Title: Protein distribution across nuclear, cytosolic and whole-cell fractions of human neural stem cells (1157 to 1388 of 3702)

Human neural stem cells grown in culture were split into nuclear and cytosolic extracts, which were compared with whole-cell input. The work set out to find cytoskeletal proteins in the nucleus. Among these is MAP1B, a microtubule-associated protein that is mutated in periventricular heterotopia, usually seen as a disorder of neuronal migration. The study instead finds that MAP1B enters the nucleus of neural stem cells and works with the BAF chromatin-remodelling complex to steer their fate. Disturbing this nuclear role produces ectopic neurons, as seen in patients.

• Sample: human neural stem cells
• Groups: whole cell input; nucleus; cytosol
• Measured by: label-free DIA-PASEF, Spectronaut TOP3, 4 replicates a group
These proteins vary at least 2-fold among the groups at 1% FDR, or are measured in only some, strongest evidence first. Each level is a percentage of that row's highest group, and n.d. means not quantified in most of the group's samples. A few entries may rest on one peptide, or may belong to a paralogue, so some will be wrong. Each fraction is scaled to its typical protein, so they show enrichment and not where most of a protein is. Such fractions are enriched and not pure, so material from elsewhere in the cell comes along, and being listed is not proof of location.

Symbol	Protein name	whole cell input	nucleus	cytosol
THG1L	Probable tRNA(His) guanylyltransferase	83	26	100
ATN1	Atrophin-1	90	24	100
ALDH7A1	Alpha-aminoadipic semialdehyde dehydrogenase	87	22	100
AP1B1	AP-1 complex subunit beta-1	75	29	100
IDE	Insulin-degrading enzyme	94	22	100
RPS6	Small ribosomal subunit protein eS6	94	32	100
PTGR2	Prostaglandin reductase 2	76	21	100
SNRPA	U1 small nuclear ribonucleoprotein A	42	100	30
THUMPD3	tRNA (guanine(6)-N(2))-methyltransferase THUMP3	77	26	100
EXOC6	Exocyst complex component 6	76	26	100
ARB2A	Cotranscriptional regulator ARB2A	34	100	31
JAM3	Junctional adhesion molecule C	48	100	26
ZNF292	Zinc finger protein 292	24	100	17
MAP3K4	Mitogen-activated protein kinase kinase kinase 4	83	23	100
SMAP	Small acidic protein	100	19	91
H1-0	Histone H1.0	34	100	17
PPA2	Inorganic pyrophosphatase 2, mitochondrial	87	22	100
QTRT2	Queuine tRNA-ribosyltransferase accessory subunit 2	75	24	100
PPAT	Amidophosphoribosyltransferase	95	22	100
CCDC6	Coiled-coil domain-containing protein 6	80	22	100
SMG1	Serine/threonine-protein kinase SMG1	40	100	31
CDC16	Cell division cycle protein 16 homolog	37	100	27
HLCS	Biotin--protein ligase	81	27	100
GTPBP4	GTP-binding protein 4	39	100	32
PSPH	Phosphoserine phosphatase	92	20	100
SRR	Serine racemase	78	23	100
MIS12	Protein MIS12 homolog	34	100	25
GSTO1	Glutathione S-transferase omega-1	90	21	100
ANKRD40	Ankyrin repeat domain-containing protein 40	100	26	99
NHP2	H/ACA ribonucleoprotein complex subunit 2	23	100	27
TMPO	Lamina-associated polypeptide 2, isoform alpha	35	100	19
ISG15	Ubiquitin-like protein ISG15	75	22	100
HMBS	Porphobilinogen deaminase	84	24	100
CXXC4	CXXC-type zinc finger protein 4	30	100	11
ADH5	Alcohol dehydrogenase class-3	100	24	95
UBE3A	Ubiquitin-protein ligase E3A	82	23	100
NHEJ1	Non-homologous end-joining factor 1	29	100	27
NSFL1C	NSFL1 cofactor p47	93	21	100
QPRT	Nicotinate-nucleotide pyrophosphorylase [carboxylating]	83	18	100
MALT1	Mucosa-associated lymphoid tissue lymphoma translocation protein 1	74	25	100
ETFB	Electron transfer flavoprotein subunit beta	90	23	100
FBXL6	F-box/LRR-repeat protein 6	42	100	25
ZNF134	Zinc finger protein 134	38	100	22
RBM22	Pre-mRNA-splicing factor RBM22	29	100	27
GAPDH	Glyceraldehyde-3-phosphate dehydrogenase	100	25	99
HP1BP3	Heterochromatin protein 1-binding protein 3	35	100	23
RABEP1	Rab GTPase-binding effector protein 1	74	25	100
MYLK	Myosin light chain kinase, smooth muscle	32	100	25
RPS6KA3	Ribosomal protein S6 kinase alpha-3	80	24	100
PRPF18	Pre-mRNA-splicing factor 18	44	100	32
TINF2	TERF1-interacting nuclear factor 2	28	100	32
GGCT	Gamma-glutamylcyclotransferase	87	19	100
INTS14	Integrator complex subunit 14	35	100	26
C2orf42	Uncharacterized protein C2orf42	47	100	10
RBM8A	RNA-binding protein 8A	29	100	28
UCHL3	Ubiquitin carboxyl-terminal hydrolase isozyme L3	92	20	100
THOC1	THO complex subunit 1	21	100	27
MCCC1	Methylcrotonoyl-CoA carboxylase subunit alpha, mitochondrial	89	29	100
SUPT6H	Transcription elongation factor SPT6	42	100	24
ETFA	Electron transfer flavoprotein subunit alpha, mitochondrial	85	25	100
PSME3	Proteasome activator complex subunit 3	89	24	100
PSMA5	Proteasome subunit alpha type-5	87	25	100
NANS	N-acetylneuraminate-9-phosphate synthase	89	22	100
PSAT1	Phosphoserine aminotransferase	91	20	100
LDAH	Lipid droplet-associated hydrolase	90	23	100
BPNT1	3'(2'),5'-bisphosphate nucleotidase 1	82	22	100
XRCC5	X-ray repair cross-complementing protein 5	34	100	32
USP24	Ubiquitin carboxyl-terminal hydrolase 24	81	27	100
NUDT2	Bis(5'-nucleosyl)-tetraphosphatase [asymmetrical]	97	29	100
TBCB	Tubulin-folding cofactor B	88	23	100
TPMT	Thiopurine S-methyltransferase	93	27	100
CAPN2	Calpain-2 catalytic subunit	82	27	100
TPD52	Tumor protein D52	96	23	100
IRGQ	Immunity-related GTPase family Q protein	89	23	100
LARS1	Leucine--tRNA ligase, cytoplasmic	84	34	100
GTF2I	General transcription factor II-I	42	100	30
KAT6B	Histone acetyltransferase KAT6B	98	23	100
MBIP	MAP3K12-binding inhibitory protein 1	38	100	27
ARL3	ADP-ribosylation factor-like protein 3	82	22	100
EIF4A3	Eukaryotic initiation factor 4A-III	36	100	28
NUDC	Nuclear migration protein nudC	92	23	100
PSME2	Proteasome activator complex subunit 2	89	22	100
NSMCE1	Non-structural maintenance of chromosomes element 1 homolog	30	100	28
CIAO1	Probable cytosolic iron-sulfur protein assembly protein CIAO1	81	26	100
ANKFY1	Rabankyrin-5	89	26	100
MERTK	Tyrosine-protein kinase Mer	30	100	17
RBM45	RNA-binding protein 45	23	100	24
LCORL	Ligand-dependent nuclear receptor corepressor-like protein	34	100	27
KIRREL1	Kin of IRRE-like protein 1	39	100	24
C12orf57	Protein C10	83	23	100
PCBD1	Pterin-4-alpha-carbinolamine dehydratase	87	30	100
HMGB1	High mobility group protein B1	39	100	31
CCDC9	Coiled-coil domain-containing protein 9	28	100	24
JRKL	Jerky protein homolog-like	20	100	n.d.
SMU1	WD40 repeat-containing protein SMU1	35	100	29
NUDT1	Oxidized purine nucleoside triphosphate hydrolase	83	23	100
ARFGEF2	Brefeldin A-inhibited guanine nucleotide-exchange protein 2	93	26	100
HMGCS1	Hydroxymethylglutaryl-CoA synthase, cytoplasmic	86	23	100
HSD17B10	3-hydroxyacyl-CoA dehydrogenase type-2	84	28	100
MARS1	Methionine--tRNA ligase, cytoplasmic	92	33	100
SFMBT1	Scm-like with four MBT domains protein 1	38	100	28
HDGF	Hepatoma-derived growth factor	42	100	32
ATG12	Ubiquitin-like protein ATG12	98	24	100
TRAF4	TNF receptor-associated factor 4	35	100	26
PINX1	PIN2/TERF1-interacting telomerase inhibitor 1	33	100	24
PUS7	Pseudouridylate synthase 7 homolog	86	28	100
MLLT3	Protein AF-9	37	100	27
DENND2B	DENN domain-containing protein 2B	45	100	25
NSMCE2	E3 SUMO-protein ligase NSE2	35	100	32
HECTD3	E3 ubiquitin-protein ligase HECTD3	76	29	100
MAEA	E3 ubiquitin-protein transferase MAEA	73	28	100
AP4B1	AP-4 complex subunit beta-1	16	100	24
KRR1	KRR1 small subunit processome component homolog	34	100	24
SLC2A12	Solute carrier family 2, facilitated glucose transporter member 12	57	100	26
PSMA2	Proteasome subunit alpha type-2	84	24	100
INPP5B	Type II inositol 1,4,5-trisphosphate 5-phosphatase	82	29	100
TPP2	Tripeptidyl-peptidase 2	85	27	100
PTGS1	Prostaglandin G/H synthase 1	28	100	19
LIN54	Protein lin-54 homolog	27	100	21
PSMC6	26S proteasome regulatory subunit 10B	83	28	100
SIX5	Homeobox protein SIX5	41	100	22
INTS10	Integrator complex subunit 10	35	100	22
RPS29	Small ribosomal subunit protein uS14	73	31	100
TLE2	Transducin-like enhancer protein 2	38	100	24
SCYL3	Protein-associating with the carboxyl-terminal domain of ezrin	78	27	100
DPP3	Dipeptidyl peptidase 3	100	21	100
ZNF248	Zinc finger protein 248	100	19	76
ANAPC2	Anaphase-promoting complex subunit 2	38	100	26
DPH5	Diphthine methyl ester synthase	83	24	100
EEF1AKMT2	EEF1A lysine methyltransferase 2	100	26	99
PUDP	Pseudouridine-5'-phosphatase	90	23	100
SLC6A6	Sodium- and chloride-dependent taurine transporter	44	100	27
SNX6	Sorting nexin-6	96	26	100
SNRNP200	U5 small nuclear ribonucleoprotein 200 kDa helicase	37	100	33
MAK16	Protein MAK16 homolog	23	100	20
YEATS2	YEATS domain-containing protein 2	34	100	25
TAF4	Transcription initiation factor TFIID subunit 4	39	100	28
DDX3X	ATP-dependent RNA helicase DDX3X	52	100	34
CASP6	Caspase-6	71	24	100
ZNF185	Zinc finger protein 185	35	100	23
CADM2	Cell adhesion molecule 2	28	100	18
PAK2	Serine/threonine-protein kinase PAK 2	92	23	100
DCP1A	mRNA-decapping enzyme 1A	86	26	100
BPGM	Bisphosphoglycerate mutase	90	21	100
NCOA6	Nuclear receptor coactivator 6	32	100	18
ZMYM3	Zinc finger MYM-type protein 3	33	100	25
TAF12	Transcription initiation factor TFIID subunit 12	39	100	33
PPP4R3B	Serine/threonine-protein phosphatase 4 regulatory subunit 3B	82	26	100
DDX23	Probable ATP-dependent RNA helicase DDX23	39	100	32
NRBP1	Nuclear receptor-binding protein	73	24	100
HDHD5	Haloacid dehalogenase-like hydrolase domain-containing 5	89	25	100
UBA3	NEDD8-activating enzyme E1 catalytic subunit	83	27	100
NUDT5	ADP-sugar pyrophosphatase	100	22	98
DNAAF2	Protein kintoun	79	20	100
SNX5	Sorting nexin-5	86	25	100
TCF7	Transcription factor 7	21	100	n.d.
DKC1	H/ACA ribonucleoprotein complex subunit DKC1	23	100	27
ING1	Inhibitor of growth protein 1	39	100	28
PPP4R1	Serine/threonine-protein phosphatase 4 regulatory subunit 1	85	26	100
SOX11	Transcription factor SOX-11	32	100	17
SNX3	Sorting nexin-3	100	33	97
KIF23	Kinesin-like protein KIF23	27	100	26
PIAS2	E3 SUMO-protein ligase PIAS2	44	100	30
AFG2B	ATPase family gene 2 protein homolog B	34	100	28
CMPK1	UMP-CMP kinase	93	20	100
ASAP3	Arf-GAP with SH3 domain, ANK repeat and PH domain-containing protein 3	93	20	100
ZPR1	Zinc finger protein ZPR1	83	25	100
PAAF1	Proteasomal ATPase-associated factor 1	87	26	100
RB1	Retinoblastoma-associated protein	42	100	28
RFLNB	Refilin-B	32	100	24
PLIN3	Perilipin-3	84	26	100
CCDC86	Coiled-coil domain-containing protein 86	33	100	25
PEA15	Astrocytic phosphoprotein PEA-15	85	22	100
ATXN7L2	Ataxin-7-like protein 2	23	100	16
IRAK4	Interleukin-1 receptor-associated kinase 4	29	100	35
PRC1	Protein regulator of cytokinesis 1	53	100	29
PCYT2	Ethanolamine-phosphate cytidylyltransferase	72	24	100
BCAT2	Branched-chain-amino-acid aminotransferase, mitochondrial	93	22	100
DPP9	Dipeptidyl peptidase 9	92	26	100
TSC1	Hamartin	80	29	100
OXSR1	Serine/threonine-protein kinase OSR1	91	25	100
ETHE1	Persulfide dioxygenase ETHE1, mitochondrial	96	28	100
GAA	Lysosomal alpha-glucosidase	87	22	100
PSMD11	26S proteasome non-ATPase regulatory subunit 11	88	29	100
STK39	STE20/SPS1-related proline-alanine-rich protein kinase	73	24	100
SON	Protein SON	36	100	23
LDB1	LIM domain-binding protein 1	44	100	30
GLI3	Transcriptional activator GLI3	35	100	30
OSGEP	tRNA N6-adenosine threonylcarbamoyltransferase	85	26	100
LRRFIP2	Leucine-rich repeat flightless-interacting protein 2	30	100	36
ZNF182	Zinc finger protein 182	17	100	n.d.
DCPS	m7GpppX diphosphatase	84	23	100
MIF	Macrophage migration inhibitory factor	87	21	100
GYG2	Glycogenin-2	75	29	100
SUPV3L1	ATP-dependent RNA helicase SUPV3L1, mitochondrial	44	100	33
RPS27A	Ubiquitin-ribosomal protein eS31 fusion protein	83	34	100
SUFU	Suppressor of fused homolog	33	100	25
PFN1	Profilin-1	87	22	100
CEP112	Centrosomal protein of 112 kDa	90	27	100
EPHB6	Ephrin type-B receptor 6	69	100	22
CTH	Cystathionine gamma-lyase	76	25	100
UBE2Q1	Ubiquitin-conjugating enzyme E2 Q1	80	25	100
WDR5	WD repeat-containing protein 5	34	100	29
MCM6	DNA replication licensing factor MCM6	85	26	100
PPM1G	Protein phosphatase 1G	88	28	100
SNAPIN	SNARE-associated protein Snapin	87	30	100
NCOA2	Nuclear receptor coactivator 2	93	25	100
DUS2	tRNA-dihydrouridine(20) synthase [NAD(P)+]-like	78	30	100
WNK1	Serine/threonine-protein kinase WNK1	79	27	100
ATPAF2	ATP synthase mitochondrial F1 complex assembly factor 2	97	26	100
KARS1	Lysine--tRNA ligase	91	37	100
PPM1B	Protein phosphatase 1B	79	27	100
CPS1	Carbamoyl-phosphate synthase [ammonia], mitochondrial	93	22	100
HIKESHI	Protein Hikeshi	75	28	100
HSP90AA1	Heat shock protein HSP 90-alpha	85	26	100
ARHGAP17	Rho GTPase-activating protein 17	78	31	100
ZSWIM9	Uncharacterized protein ZSWIM9	51	100	25
TFDP1	Transcription factor Dp-1	37	100	31
SERPINB7	Serpin B7	87	20	100
LRRC41	Leucine-rich repeat-containing protein 41	45	100	28
PSMA7	Proteasome subunit alpha type-7	98	24	100
RAB28	Ras-related protein Rab-28	85	28	100
SH3GLB1	Endophilin-B1	75	25	100
POF1B	Protein POF1B	36	100	20
SNRPE	Small nuclear ribonucleoprotein E	38	100	34
PRORP	Mitochondrial ribonuclease P catalytic subunit	46	100	31
NFIL3	Nuclear factor interleukin-3-regulated protein	27	100	n.d.
SNX1	Sorting nexin-1	82	27	100
FNTA	Protein farnesyltransferase/geranylgeranyltransferase type-1 subunit alpha	85	26	100
DYNC1LI1	Cytoplasmic dynein 1 light intermediate chain 1	84	25	100
BCL9L	B-cell CLL/lymphoma 9-like protein	100	28	97
SELENBP1	Methanethiol oxidase	83	22	100